# Protein levels across differentiation and maturation of wild-type and cTnC D65A human iPSC-derived cardiomyocytes [1-165 of 2655]

Human iPSCs, either wild-type or carrying a homozygous D65A substitution in cardiac troponin C, were differentiated into cardiomyocytes and sampled at days 5, 7, 14, 30 and 60. The D65A change stops calcium binding at the regulatory site II of troponin C, so the thin filament cannot switch on and the sarcomere cannot contract. At day 60 a further set of cells, replated at day 46 onto nanopatterned surfaces that encourage aligned, more mature cells, was compared with cells on flat surfaces.

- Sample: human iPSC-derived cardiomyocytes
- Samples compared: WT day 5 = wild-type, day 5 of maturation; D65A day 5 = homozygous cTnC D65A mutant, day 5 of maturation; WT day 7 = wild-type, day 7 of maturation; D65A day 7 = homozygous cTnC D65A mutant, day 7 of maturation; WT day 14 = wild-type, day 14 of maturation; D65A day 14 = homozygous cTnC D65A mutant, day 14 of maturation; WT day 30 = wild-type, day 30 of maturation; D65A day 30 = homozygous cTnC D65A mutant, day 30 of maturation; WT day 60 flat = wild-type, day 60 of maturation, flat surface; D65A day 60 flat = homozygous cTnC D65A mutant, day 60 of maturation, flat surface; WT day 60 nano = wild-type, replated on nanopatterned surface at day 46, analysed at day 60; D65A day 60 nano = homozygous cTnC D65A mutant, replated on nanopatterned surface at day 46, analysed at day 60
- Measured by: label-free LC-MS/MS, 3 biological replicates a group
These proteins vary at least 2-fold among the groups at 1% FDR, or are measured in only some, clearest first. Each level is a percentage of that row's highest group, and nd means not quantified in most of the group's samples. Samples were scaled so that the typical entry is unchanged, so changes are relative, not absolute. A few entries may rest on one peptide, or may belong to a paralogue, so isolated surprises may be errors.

Gene	Protein id	Description	WT day 5	D65A day 5	WT day 7	D65A day 7	WT day 14	D65A day 14	WT day 30	D65A day 30	WT day 60 flat	D65A day 60 flat	WT day 60 nano	D65A day 60 nano
MYBPC3	A0A0A0MQU5	Myosin-binding protein C, cardiac-type	<1	<1	2	3	7	10	79	18	100	15	66	20
PLEKHH3	K7EK04	Pleckstrin homology domain-containing family H member 3	<1	<1	6	11	17	31	95	42	100	47	56	56
MYL7	H7BZE4	Myosin regulatory light chain 2, atrial isoform	<1	<1	4	7	9	14	100	26	51	12	36	17
OBSCN	A6NGQ3	Non-specific serine/threonine protein kinase	<1	<1	1	4	9	21	100	39	83	24	47	40
ADPRHL1	Q8NDY3	Inactive ADP-ribosyltransferase ARH2	nd	<1	<1	<1	16	16	100	59	54	33	36	35
MYH7	P12883	Myosin-7	<1	<1	3	6	8	10	95	19	100	17	49	23
SMYD1	E9PHG3	Histone-lysine N-methyltransferase SMYD1	<1	<1	3	11	10	18	78	40	100	37	77	56
MYL3	P08590	Myosin light chain 3	<1	<1	1	2	4	6	100	15	77	5	36	11
CKM	P06732	Creatine kinase M-type	<1	<1	1	2	12	15	62	72	100	48	68	39
MYH3	P11055	Myosin-3	nd	<1	<1	<1	2	2	89	6	100	6	33	10
CSRP3	P50461	Cysteine and glycine-rich protein 3	<1	<1	<1	2	6	10	100	17	76	13	49	39
TNNT2	A0A0A0MRJ4	Troponin T, cardiac muscle	<1	<1	5	11	9	20	75	35	100	38	71	58
MYH6	P13533	Myosin-6	<1	1	14	42	38	48	76	71	100	23	31	38
APOBEC2	Q9Y235	C->U-editing enzyme APOBEC-2	<1	<1	4	4	16	31	76	49	60	31	100	79
POPDC1	Q8NE79	Popeye domain-containing protein 1	<1	<1	1	<1	8	9	100	63	84	57	71	87
CTNNA3	Q9UI47	Catenin alpha-3	<1	<1	2	6	12	23	47	45	100	44	33	37
ARHGDIB	P52566	Rho GDP-dissociation inhibitor 2	<1	nd	4	7	16	21	86	34	100	58	51	51
TMOD1	P28289	Tropomodulin-1	nd	<1	7	21	18	36	78	100	73	66	76	76
POSTN	Q15063	Periostin	<1	<1	2	<1	1	23	8	40	43	100	13	44
EEF1A2	Q05639	Elongation factor 1-alpha 2	1	<1	6	6	15	55	100	95	85	44	66	43
FHL2	Q14192	Four and a half LIM domains protein 2	<1	1	<1	1	4	4	50	35	100	37	22	51
TIMP3	P35625	Metalloproteinase inhibitor 3	<1	<1	<1	1	10	20	20	29	42	100	18	29
TRIM54	Q9BYV2	Tripartite motif-containing protein 54	<1	<1	2	7	11	19	100	72	64	31	67	49
SNTA1	Q13424	Alpha-1-syntrophin	1	<1	4	14	11	25	64	46	100	56	53	90
UNC45B	Q8IWX7	Protein unc-45 homolog B	<1	1	11	28	22	35	100	65	69	48	68	81
SPTB	P11277	Spectrin beta chain, erythrocytic	<1	<1	2	5	9	10	100	90	80	69	62	79
XIRP1	Q702N8	Xin actin-binding repeat-containing protein 1	<1	1	6	21	11	22	100	79	81	18	99	90
MB	Q8WVH6	Myoglobin	<1	<1	1	2	7	11	25	41	100	52	18	57
FABP3	P05413	Fatty acid-binding protein, heart	<1	<1	1	2	5	7	61	40	100	32	91	81
PRKAG2	A0A494C1K7	5'-AMP-activated protein kinase subunit gamma-2	1	1	3	9	16	24	79	61	100	73	57	84
SEPTIN5	G3XAH0	Septin	1	<1	1	2	3	7	59	57	100	90	59	87
TTC28	Q96AY4	Tetratricopeptide repeat protein 28	4	<1	5	5	11	28	80	35	100	32	42	47
TRIM55	Q9BYV6	Tripartite motif-containing protein 55	<1	2	8	12	18	26	100	65	65	33	55	55
HCN4	Q9Y3Q4	Potassium/sodium hyperpolarization-activated cyclic nucleotide-gated channel 4	<1	<1	2	3	21	27	100	84	45	33	28	17
MYL4	A0A1C7CYY4	Myosin light chain 4	<1	<1	6	10	9	18	69	23	100	14	54	23
RRAD	P55042	GTP-binding protein RAD	nd	nd	nd	<1	15	17	42	100	71	73	30	46
COL1A2	A0A087WTA8	Collagen alpha-2(I) chain	<1	2	4	9	19	26	9	21	17	100	12	45
MVP	Q14764	Major vault protein	1	<1	1	<1	6	14	58	63	41	63	100	93
HSPB7	Q8N241	Heat shock 27kDa protein family, member 7 (Cardiovascular), isoform CRA_c	<1	<1	4	7	9	13	100	52	92	18	67	34
PGM5	Q15124	Phosphoglucomutase-like protein 5	<1	3	4	12	22	36	75	63	100	88	54	68
SALL4	Q9UJQ4	Sal-like protein 4	87	100	39	20	13	10	nd	<1	2	<1	<1	<1
SRPX	P78539	Sushi repeat-containing protein SRPX	<1	nd	nd	<1	10	11	20	22	86	100	15	28
ZWILCH	Q9H900	Protein zwilch homolog	100	67	67	43	6	3	<1	2	nd	4	<1	4
LDB3	O75112	LIM domain-binding protein 3	nd	nd	<1	2	3	8	97	47	100	44	66	67
CASQ2	O14958	Calsequestrin-2	1	3	<1	2	2	5	4	6	100	78	12	23
HSPB1	P04792	Heat shock protein beta-1	<1	1	2	7	8	13	52	23	100	30	36	57
ITGB1BP2	Q9UKP3	Integrin beta-1-binding protein 2	1	<1	16	12	5	23	82	66	54	31	100	63
MYOZ2	Q9NPC6	Myozenin-2	<1	<1	<1	<1	2	3	64	39	100	16	46	51
PYGM	P11217	Glycogen phosphorylase, muscle form	4	4	8	11	31	58	99	75	100	60	70	70
NDUFAF3	Q9BU61	NADH dehydrogenase [ubiquinone] 1 alpha subcomplex assembly factor 3	3	<1	5	6	13	25	14	22	16	100	18	27
ATP1B1	P05026	Sodium/potassium-transporting ATPase subunit beta-1	4	4	11	12	39	50	100	88	89	54	48	48
PFKP	Q01813	ATP-dependent 6-phosphofructokinase, platelet type	5	4	8	13	30	42	75	67	100	62	70	50
GPD1L	Q8N335	Glycerol-3-phosphate dehydrogenase 1-like protein	3	1	9	4	41	36	28	63	84	92	70	100
DPYSL4	O14531	Dihydropyrimidinase-related protein 4	3	1	2	<1	3	13	34	100	32	33	12	50
ITPR3	Q14573	Inositol 1,4,5-trisphosphate-gated calcium channel ITPR3	2	1	4	5	12	20	100	49	86	55	40	85
ACOT2	P49753	Acyl-coenzyme A thioesterase 2, mitochondrial	2	2	5	5	18	31	61	75	100	70	91	83
THAP4	Q8WY91	Peroxynitrite isomerase THAP4	1	2	3	<1	7	20	100	81	72	39	40	57
CA2	P00918	Carbonic anhydrase 2	95	100	62	66	64	25	9	7	4	1	5	<1
PTGIS	Q16647	Prostacyclin synthase	6	5	5	7	7	5	<1	10	13	100	9	60
APOOL	Q6UXV4	MICOS complex subunit MIC27	<1	nd	<1	2	13	26	7	40	82	100	27	36
STYXL2	Q5VZP5	Serine/threonine/tyrosine-interacting-like protein 2	2	<1	<1	3	2	11	100	58	87	31	70	54
PPP1R12B	O60237	Protein phosphatase 1 regulatory subunit 12B	2	2	5	2	15	15	72	66	100	75	55	84
NID1	P14543	Nidogen-1	<1	2	3	14	89	52	55	27	100	27	10	22
NNT	Q13423	NAD(P) transhydrogenase, mitochondrial	3	3	6	8	25	40	49	47	100	71	72	92
ACTA2	P62736	Actin, aortic smooth muscle	2	11	9	26	22	28	62	47	100	68	71	73
SLC27A6	Q9Y2P4	Long-chain fatty acid transport protein 6	4	3	3	1	3	9	6	25	61	100	45	92
TAGAP	Q8N103	T-cell activation Rho GTPase-activating protein	nd	nd	<1	3	3	6	49	9	100	9	29	14
MTUS2	Q5JR59	Microtubule-associated tumor suppressor candidate 2	<1	1	1	1	3	15	78	100	92	56	43	37
EPM2A	O95278	Laforin	<1	nd	<1	2	4	17	45	44	100	48	43	35
ACADS	P16219	Short-chain specific acyl-CoA dehydrogenase, mitochondrial	4	3	4	7	36	66	42	41	100	44	74	42
GSTM3	P21266	Glutathione S-transferase Mu 3	2	5	4	6	27	29	67	82	100	66	97	70
ABAT	P80404	4-aminobutyrate aminotransferase, mitochondrial	8	5	5	3	11	39	18	100	29	79	45	88
CAND2	O75155	Cullin-associated NEDD8-dissociated protein 2	5	1	6	15	19	33	100	92	97	69	87	48
TRIM63	Q969Q1	E3 ubiquitin-protein ligase TRIM63	2	1	1	4	9	22	100	73	93	75	87	66
CRYAB	P02511	Alpha-crystallin B chain	<1	2	<1	2	3	2	31	12	100	22	58	26
PRKAA2	A0A087WXX9	5'-AMP-activated protein kinase catalytic subunit alpha-2	2	3	5	7	12	23	62	47	100	37	67	63
GNG12	Q9UBI6	Guanine nucleotide-binding protein G(I)/G(S)/G(O) subunit gamma-12	4	2	3	5	16	22	58	24	100	71	24	49
PDLIM3	A0A087WYF8	PDZ and LIM domain protein 3	1	1	2	3	10	14	66	23	92	100	70	95
CPQ	Q9Y646	Carboxypeptidase Q	<1	nd	7	nd	6	14	27	27	56	86	61	100
XPR1	Q9UBH6	Solute carrier family 53 member 1	2	5	13	13	40	42	100	74	39	27	63	19
IDH2	P48735	Isocitrate dehydrogenase [NADP], mitochondrial	3	5	5	9	35	45	47	38	100	45	46	68
KCTD12	Q96CX2	BTB/POZ domain-containing protein KCTD12	<1	1	12	81	75	54	43	73	30	100	13	34
HTRA1	Q92743	Serine protease HTRA1	<1	1	1	2	14	37	23	27	81	100	13	17
EPHA2	P29317	Ephrin type-A receptor 2	14	9	<1	14	51	45	24	49	42	100	82	88
TANC2	Q9HCD6	Protein TANC2	<1	nd	3	2	24	27	100	72	24	43	54	46
MYO18A	Q92614	Unconventional myosin-XVIIIa	4	4	9	9	19	31	100	96	62	67	71	53
ENO3	P13929	Beta-enolase	3	4	3	8	15	19	89	57	100	44	53	65
HK1	P19367	Hexokinase-1	6	4	8	15	39	58	66	68	100	93	78	78
SFXN3	A0A1P0AYU5	Sidoreflexin	1	13	2	1	5	6	20	19	58	72	95	100
MATN2	O00339	Matrilin-2	nd	nd	nd	<1	6	18	59	20	100	25	27	20
ITGA7	Q13683	Integrin alpha-7	5	2	5	6	15	19	67	34	73	30	100	49
PTGR3	Q8N4Q0	Prostaglandin reductase 3	<1	43	10	3	16	40	53	47	100	58	84	98
KIF5C	A0A7I2V492	Kinesin-like protein	96	81	93	100	65	30	2	4	5	1	5	2
ANK2	A0A5F9ZGS5	Ankyrin-2	4	5	3	5	15	19	100	89	88	64	67	71
ME3	Q16798	NADP-dependent malic enzyme, mitochondrial	<1	2	3	6	8	23	32	54	100	79	69	54
PNMA1	Q8ND90	Paraneoplastic antigen Ma1	<1	1	5	5	8	27	78	67	42	9	100	35
SERPINE1	P05121	Plasminogen activator inhibitor 1	5	2	2	5	31	44	59	45	39	92	97	100
SLMAP	A0A590UJS6	Sarcolemmal membrane-associated protein	<1	<1	1	<1	1	3	55	4	100	23	75	35
NHERF1	O14745	Na(+)/H(+) exchange regulatory cofactor NHE-RF1	71	100	76	44	71	31	4	2	2	5	7	5
DTNA	A0A7P0T8Y5	Dystrobrevin alpha	6	1	8	7	46	48	61	32	69	17	90	100
CKS1B	P61024	Cyclin-dependent kinases regulatory subunit 1	69	100	45	46	9	2	2	1	nd	<1	nd	2
NCAM1	A0A087WWD4	Neural cell adhesion molecule 1	5	12	5	11	19	37	100	87	87	66	70	96
PGAM2	P15259	Phosphoglycerate mutase 2	1	<1	2	2	4	10	45	87	81	54	78	100
NDRG4	Q9ULP0	Protein NDRG4	nd	nd	<1	<1	<1	<1	<1	7	5	27	13	100
IDH3G	P51553	Isocitrate dehydrogenase [NAD] subunit gamma, mitochondrial	5	3	7	8	23	28	50	42	88	45	72	100
CORO6	J3KSS5	Coronin	<1	<1	<1	1	2	3	100	82	86	63	79	66
DHCR24	Q15392	Delta(24)-sterol reductase	78	80	74	100	38	58	3	5	9	13	35	35
LIN28A	Q9H9Z2	Protein lin-28 homolog A	88	100	71	76	40	28	2	5	3	5	2	<1
BBX	Q8WY36	HMG box transcription factor BBX	86	100	<1	68	67	64	13	19	25	28	nd	34
RRAS	P10301	Ras-related protein R-Ras	4	5	3	3	33	28	48	28	82	91	100	76
ATP1A3	A0A0A0MT26	Sodium/potassium-transporting ATPase subunit alpha-3	3	2	4	3	15	19	100	86	28	14	39	44
EPHB2	P29323	Ephrin type-B receptor 2	92	100	71	62	12	42	12	18	1	4	20	3
NIPSNAP2	O75323	Protein NipSnap homolog 2	4	2	7	5	16	19	47	36	100	45	67	52
TGFBI	Q15582	Transforming growth factor-beta-induced protein ig-h3	nd	nd	<1	2	100	57	17	12	19	9	10	2
KIF11	P52732	Kinesin-like protein KIF11	100	80	77	51	24	17	3	90	3	4	5	2
LACTB	P83111	Serine beta-lactamase-like protein LACTB, mitochondrial	8	4	9	14	50	50	50	45	86	60	100	74
HERC1	Q15751	Probable E3 ubiquitin-protein ligase HERC1	4	3	9	9	12	18	58	26	100	28	49	37
CGN	Q9P2M7	Cingulin	92	72	100	81	90	28	3	3	4	9	8	3
ABLIM1	A0A3B3IS55	Actin-binding LIM protein 1	1	1	5	3	8	12	78	79	100	61	66	100
NID2	Q14112	Nidogen-2	2	2	6	10	66	45	100	21	87	28	37	19
THBS1	P07996	Thrombospondin-1	nd	nd	nd	<1	5	12	21	20	100	58	48	36
SLC8A1	P32418	Sodium/calcium exchanger 1	7	3	5	5	11	24	99	100	57	53	57	62
DPP7	Q9UHL4	Dipeptidyl peptidase 2	7	4	14	12	44	94	80	100	97	86	57	63
PRKG1	Q13976	cGMP-dependent protein kinase 1	<1	1	3	19	6	11	3	15	24	100	19	52
DGLUCY	Q7Z3D6	D-glutamate cyclase, mitochondrial	3	3	2	3	11	15	33	38	100	61	35	60
SUCLG2	Q96I99	Succinate--CoA ligase [GDP-forming] subunit beta, mitochondrial	2	20	7	22	38	47	33	38	100	55	68	71
LMO7	Q8WWI1	LIM domain only protein 7	nd	nd	2	3	10	10	95	60	100	45	73	81
KRT7	P08729	Keratin, type II cytoskeletal 7	5	5	8	10	48	92	57	65	100	63	70	86
GUCY1A1	Q02108	Guanylate cyclase soluble subunit alpha-1	2	2	2	2	4	8	42	57	75	100	88	82
HSPG2	P98160	Basement membrane-specific heparan sulfate proteoglycan core protein	2	2	10	6	57	53	85	17	100	40	31	20
TPM4	P67936	Tropomyosin alpha-4 chain	37	39	35	37	63	20	3	11	15	100	21	82
NIPSNAP3A	Q9UFN0	Protein NipSnap homolog 3A	6	3	15	12	54	70	61	50	100	30	76	68
CRYM	Q14894	Ketimine reductase mu-crystallin	4	7	7	5	5	4	3	18	21	100	9	61
GBE1	Q04446	1,4-alpha-glucan-branching enzyme	4	4	9	13	27	38	100	75	59	25	96	61
COL2A1	P02458	Collagen alpha-1(II) chain	1	2	2	4	34	77	65	69	40	100	34	43
EPB41L2	O43491	Band 4.1-like protein 2	84	100	65	49	20	12	3	4	5	5	3	5
MT-ND1	P03886	NADH-ubiquinone oxidoreductase chain 1	<1	nd	<1	1	nd	nd	nd	nd	100	65	nd	nd
ACSF2	Q96CM8	Medium-chain acyl-CoA ligase ACSF2, mitochondrial	6	7	9	11	38	48	58	63	100	71	56	62
KCTD15	Q96SI1	BTB/POZ domain-containing protein KCTD15	86	100	54	41	21	12	5	9	nd	6	2	5
JPH2	Q9BR39	Junctophilin-2	<1	2	6	15	7	21	47	40	67	43	37	100
UHRF1	Q96T88	E3 ubiquitin-protein ligase UHRF1	93	100	27	27	10	12	3	7	2	7	6	1
GYS1	P13807	Glycogen [starch] synthase, muscle	9	9	12	16	30	48	74	72	100	55	60	52
SFRP1	Q8N474	Secreted frizzled-related protein 1	3	1	2	<1	3	5	10	11	57	100	13	17
SMARCAD1	Q9H4L7	SWI/SNF-related matrix-associated actin-dependent regulator of chromatin subfamily A containing DEAD/H box 1	100	70	81	59	29	26	2	19	2	19	3	16
ACOT1	Q86TX2	Acyl-coenzyme A thioesterase 1	1	3	5	6	10	19	60	64	100	62	100	87
ACTN3	Q08043	Alpha-actinin-3	nd	nd	3	2	7	18	84	64	72	38	100	39
NEXN	Q0ZGT2	Nexilin	3	3	7	10	11	42	58	89	44	65	100	96
COL4A1	P02462	Collagen alpha-1(IV) chain	3	2	13	6	100	78	96	38	62	70	62	31
TRIM71	Q2Q1W2	E3 ubiquitin-protein ligase TRIM71	95	81	100	73	49	41	3	4	7	4	8	4
PPIC	P45877	Peptidyl-prolyl cis-trans isomerase C	10	6	32	22	41	73	90	66	74	79	100	93
RYR2	Q92736	Ryanodine receptor 2	2	6	5	4	11	13	85	84	100	68	68	65
CHTF8	P0CG13	Chromosome transmission fidelity protein 8 homolog	100	48	64	34	34	21	5	24	10	11	4	<1
LGI2	Q8N0V4	Leucine-rich repeat LGI family member 2	14	nd	<1	<1	33	38	31	46	55	100	34	17
UGT3A2	Q3SY77	UDP-glucuronosyltransferase 3A2	30	67	100	91	8	5	nd	nd	nd	nd	nd	<1
BCAM	P50895	Basal cell adhesion molecule	8	6	23	10	41	58	80	93	70	73	99	100
ASAH1	A0A1B0GW68	Ceramidase	4	3	7	4	10	31	69	56	84	100	49	70
COL4A2	P08572	Collagen alpha-2(IV) chain	4	2	10	8	100	46	75	31	48	59	51	38
CPT1B	Q92523	Carnitine O-palmitoyltransferase 1, muscle isoform	3	2	3	13	24	66	49	95	100	53	79	36
GYG1	P46976	Glycogenin-1	3	2	4	<1	3	14	15	47	19	56	55	100
MYO18B	Q8IUG5	Unconventional myosin-XVIIIb	nd	nd	2	7	22	35	100	65	76	74	64	74
MGST3	O14880	Glutathione S-transferase 3, mitochondrial	4	5	5	10	28	34	53	38	100	61	63	91
ITGA3	P26006	Integrin alpha-3	7	3	10	12	20	19	36	38	46	83	100	74
MYH4	Q9Y623	Myosin-4	nd	<1	2	9	5	14	32	20	100	13	26	37
AK1	P00568	Adenylate kinase isoenzyme 1	5	5	8	9	18	25	78	76	100	69	68	72
COL3A1	P02461	Collagen alpha-1(III) chain	nd	nd	nd	nd	2	3	3	14	21	100	15	46

Sarcomeric and cardiac proteins such as MYBPC3, MYH7, MYL3, MYL7 and TNNT2 are essentially not detected at day 5, are still low at day 7, and rise steeply afterwards. At day 30 and at day 60 on both flat and nanopatterned surfaces they reach lower relative levels in D65A cells than in wild-type cells, consistent with non-contracting cells maturing less. Differences between groups may partly reflect changes in the proportion of cardiomyocytes versus other cell types, such as periostin-rich fibroblast-like cells.